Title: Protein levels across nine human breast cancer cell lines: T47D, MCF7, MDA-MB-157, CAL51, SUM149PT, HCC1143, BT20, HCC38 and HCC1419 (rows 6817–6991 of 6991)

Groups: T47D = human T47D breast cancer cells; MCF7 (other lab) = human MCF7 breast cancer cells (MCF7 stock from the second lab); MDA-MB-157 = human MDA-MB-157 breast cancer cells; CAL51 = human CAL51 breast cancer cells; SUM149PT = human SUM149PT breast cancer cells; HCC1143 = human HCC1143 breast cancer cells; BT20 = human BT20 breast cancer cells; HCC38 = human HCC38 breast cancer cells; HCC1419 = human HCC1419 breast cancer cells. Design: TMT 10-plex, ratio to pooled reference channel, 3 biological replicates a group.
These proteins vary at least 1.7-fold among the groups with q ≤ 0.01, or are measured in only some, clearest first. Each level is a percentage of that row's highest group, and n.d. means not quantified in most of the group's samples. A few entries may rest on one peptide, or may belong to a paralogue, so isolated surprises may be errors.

gene,T47D,MCF7 (other lab),MDA-MB-157,CAL51,SUM149PT,HCC1143,BT20,HCC38,HCC1419
KLF12,68,72,81,100,68,80,53,84,64
PXYLP1,57,40,42,73,100,50,40,42,31
DCAF12,70,97,68,100,77,68,85,64,57
SELENON,57,62,100,78,84,75,50,58,64
ZNF511,74,88,100,74,80,71,54,97,60
DEF8,73,68,54,66,77,99,100,78,69
TRMT10B,53,46,58,60,41,90,53,100,40
PITX1,100,48,55,86,100,57,68,97,49
MIPOL1,65,74,87,100,63,83,68,54,70
GAS1,51,33,100,50,53,66,50,61,47
KCTD5,63,56,100,76,87,67,63,96,62
TNKS2,100,54,51,58,50,61,49,54,55
ATP2B2,65,100,99,65,72,72,39,79,55
TMEM179B,100,88,54,65,74,58,58,59,83
SPNS1,66,56,85,78,67,90,54,59,100
METAP1D,93,61,80,81,71,84,55,64,100
FAAP100,58,85,100,70,70,56,55,65,65
POLM,100,73,81,55,64,100,69,66,79
DEAF1,81,87,74,100,76,63,66,50,74
OLFM1,59,100,67,54,36,52,80,62,40
FZD2,57,61,100,89,60,77,71,69,54
ZSCAN20,57,62,89,61,86,69,80,100,69
TPRA1,67,56,93,63,100,78,93,65,67
ANKRD10,52,45,100,76,68,82,66,67,78
FBXW4,100,90,79,91,60,67,61,46,88
TRIM44,57,48,52,64,85,100,74,73,53
VKORC1L1,53,65,55,59,100,56,51,51,77
TRPV4,61,85,52,54,66,78,62,68,100
FRY,62,69,55,70,54,82,69,100,76
SLC25A14,59,70,75,56,75,62,100,58,91
SLC46A1,56,60,66,70,63,71,83,77,100
CCT6B,97,69,100,76,66,76,63,55,80
C1orf159,99,95,60,82,73,81,53,52,100
TULP4,72,55,63,56,56,76,63,54,100
ZNF749,58,74,45,100,56,90,57,66,73
SLC25A51,81,73,61,48,61,86,58,89,100
OSGIN2,69,78,54,100,73,78,63,76,87
ABHD13,94,47,75,56,59,100,62,51,58
SLC25A10,96,100,72,79,78,57,100,63,93
TSPAN11,58,49,85,73,77,95,100,84,75
POM121,100,62,75,72,79,56,76,73,56
GRAMD1C,54,61,54,61,72,81,63,100,60
ZNF777,56,79,59,100,58,83,78,54,78
USP27X,76,78,71,69,100,52,52,59,51
SFT2D2,79,83,73,95,100,85,92,76,45
PPM1J,52,50,40,43,42,45,39,38,100
NIPA2,85,59,93,58,100,79,76,92,49
SCLT1,59,56,73,100,63,65,63,76,59
TMEM258,87,87,98,71,81,89,58,100,66
ZSWIM3,69,100,99,52,66,70,73,98,87
MLLT6,100,62,57,77,75,65,88,65,62
ZNF195,57,88,65,100,83,88,77,80,74
URM1,100,72,64,75,73,52,60,58,74
PTPRU,54,65,73,63,89,100,58,66,81
DCLRE1B,57,100,50,58,63,59,68,74,68
CD7,39,41,70,100,36,78,52,42,47
ATCAY,51,52,100,58,50,48,67,53,56
ELP5,98,55,82,77,68,100,80,61,59
BSCL2,55,100,72,60,80,90,82,82,95
ZNF696,66,68,68,86,58,100,78,46,72
SRD5A3,56,86,70,76,59,78,69,67,100
ZNF76,77,100,86,97,83,92,50,63,74
MAPK6,61,73,100,72,80,97,93,69,53
SMUG1,98,61,66,56,68,57,64,61,100
KIF21B,58,55,89,66,100,79,62,61,74
ZNF141,56,100,46,89,46,56,55,56,50
ZNG1B,100,97,100,76,80,57,75,73,83
NEK2,88,57,69,96,74,100,76,98,52
TFPT,60,69,100,68,60,62,64,56,66
AMOT,52,60,83,65,73,100,80,62,75
DNAJC4,95,64,55,59,49,46,50,55,100
MOSPD1,54,71,89,52,61,80,100,77,69
HPS1,73,59,52,60,54,100,59,55,63
BTRC,70,57,82,100,52,54,48,59,50
DEPDC1,59,66,78,100,93,71,72,88,56
DBNDD1,60,100,48,60,53,54,56,45,68
ATG4C,75,58,74,100,68,63,83,66,74
CASD1,47,57,55,64,50,84,50,55,100
TSPAN14,67,60,62,91,73,96,100,69,54
FAM199X,74,100,60,80,56,84,64,84,82
METTL25B,71,70,52,62,88,77,60,100,57
SEC61B,52,66,69,92,74,86,100,62,78
MPLKIP,79,68,61,100,76,74,62,46,59
RBM41,58,60,78,95,86,100,97,78,55
CRTC3,66,67,100,55,62,72,76,65,58
ZNF3,51,100,57,66,65,67,50,51,70
BBC3,50,61,44,76,49,61,63,43,100
PROSER3,65,57,100,79,52,73,71,81,59
ZFP90,80,98,83,73,75,100,56,76,63
CYB5D2,100,64,86,80,83,67,68,88,52
VSIG10,77,78,57,52,63,63,64,51,100
SULT1E1,59,58,69,52,92,92,100,93,93
DCLRE1A,64,73,48,100,61,68,46,52,42
EMC9,52,69,100,63,69,69,63,69,71
ATP6V0C,81,95,65,68,80,56,75,87,100
CEPT1,80,60,71,57,79,66,91,100,89
ABHD17C,77,100,54,51,68,65,51,52,73
OTUD1,61,60,43,54,73,72,100,60,74
FAM151B,81,59,86,94,59,57,61,63,100
FAM53B,66,80,64,68,54,71,60,65,100
COQ4,100,88,64,90,73,82,69,70,57
NXPH4,100,91,97,59,53,93,89,55,77
TIRAP,100,51,94,59,97,84,78,86,70
VCPKMT,61,100,61,81,67,98,73,76,58
TMCO6,83,86,82,81,84,72,55,100,71
ZNF324,62,78,46,72,53,79,85,59,100
SUSD1,48,83,74,100,82,62,99,86,66
SIMC1,70,78,100,73,77,78,57,81,82
ZFP91,100,64,70,88,97,88,84,64,57
RTL10,71,55,81,72,69,100,78,84,65
ZNF850,50,51,86,67,46,100,51,48,62
MEX3C,51,70,61,80,100,80,57,64,76
EIF3C,72,74,58,83,79,100,72,88,93
G6PC3,100,50,82,60,62,71,62,50,67
SPHK2,70,59,60,78,56,78,100,59,85
PITPNM2,46,50,72,52,44,100,63,65,52
IFT70A,73,82,57,56,60,69,78,60,100
GPR161,59,55,100,62,80,80,70,75,64
TPST2,99,67,100,60,78,96,82,60,56
SPEG,60,65,89,65,77,81,96,100,48
PPP1R1B,68,66,54,59,90,61,60,58,100
ZDHHC14,49,59,100,57,94,79,97,74,71
ZNF320,70,55,63,100,53,57,64,61,73
KCTD21,75,100,76,64,55,70,53,56,88
ABCA12,63,77,50,45,68,54,65,49,100
RIC1,60,57,71,84,74,66,75,100,56
RNF6,62,70,58,83,94,80,100,85,68
TUSC2,69,76,68,88,73,57,100,66,83
INO80E,87,86,80,97,100,91,79,87,54
IMMP1L,82,57,53,83,100,70,84,73,79
LINS1,86,100,51,83,63,79,59,88,80
KLHL15,73,56,92,100,80,74,62,79,86
MT-ND6,69,63,68,60,67,54,52,47,100
IFITM3,64,53,100,73,74,91,68,76,63
UHMK1,87,55,67,51,62,82,82,100,85
ZNF551,65,80,56,99,74,69,64,69,100
EFNA1,88,59,72,100,88,80,73,49,56
ABHD17A,99,61,56,61,54,91,72,67,100
AKIRIN1,62,80,64,100,71,56,98,89,84
CCDC28B,100,83,98,87,68,88,70,56,73
ZNF724,72,74,69,100,93,62,96,55,54
ARR3,77,70,69,53,58,72,70,62,100
ZBTB43,71,57,53,66,100,66,83,61,58
NDFIP2,58,49,60,100,89,68,70,55,82
ELF4,79,73,56,82,100,78,71,71,80
USP21,81,66,60,49,58,56,46,70,100
PRR5,59,58,81,66,70,75,77,79,100
C1orf53,65,88,100,79,58,66,76,73,52
PKIG,67,52,100,74,64,90,81,64,84
PLEKHA4,54,67,74,82,59,63,57,100,55
DALRD3,69,72,58,100,54,77,78,67,80
WDR54,57,90,88,100,80,82,77,63,73
ZNF525,90,99,55,92,61,91,90,85,100
OVOL2,63,76,94,55,100,88,89,92,73
SLC35E2B,69,80,57,75,62,80,76,58,100
RHCG,65,67,52,57,100,58,59,56,65
CDCA4,62,73,100,93,81,98,70,85,57
PCNX1,50,51,98,59,100,70,78,65,58
ZNF335,71,70,81,83,81,75,100,57,72
TESK1,96,80,100,77,74,94,82,57,90
GJC1,68,64,77,82,100,74,90,89,57
LAMB4,94,91,75,100,72,62,79,58,73
CLIP4,50,56,69,77,87,84,65,100,55
E2F1,100,91,89,55,86,72,87,86,66
DEDD,100,71,60,64,53,77,67,74,61
EPM2A,82,71,88,83,57,68,88,80,100
KCNA3,67,72,57,79,71,72,100,70,86
SPTB,68,54,64,75,65,100,81,70,66
LRRC28,70,86,55,79,57,89,64,70,100
GPR137B,75,68,94,57,73,73,70,68,100
RNF8,68,78,76,82,100,57,64,73,69
AQP3,66,100,64,68,67,77,62,56,69
SP4,75,90,89,99,100,85,95,56,91
OPA3,61,100,57,63,78,84,90,99,96
SOD3,100,70,69,82,58,83,77,64,78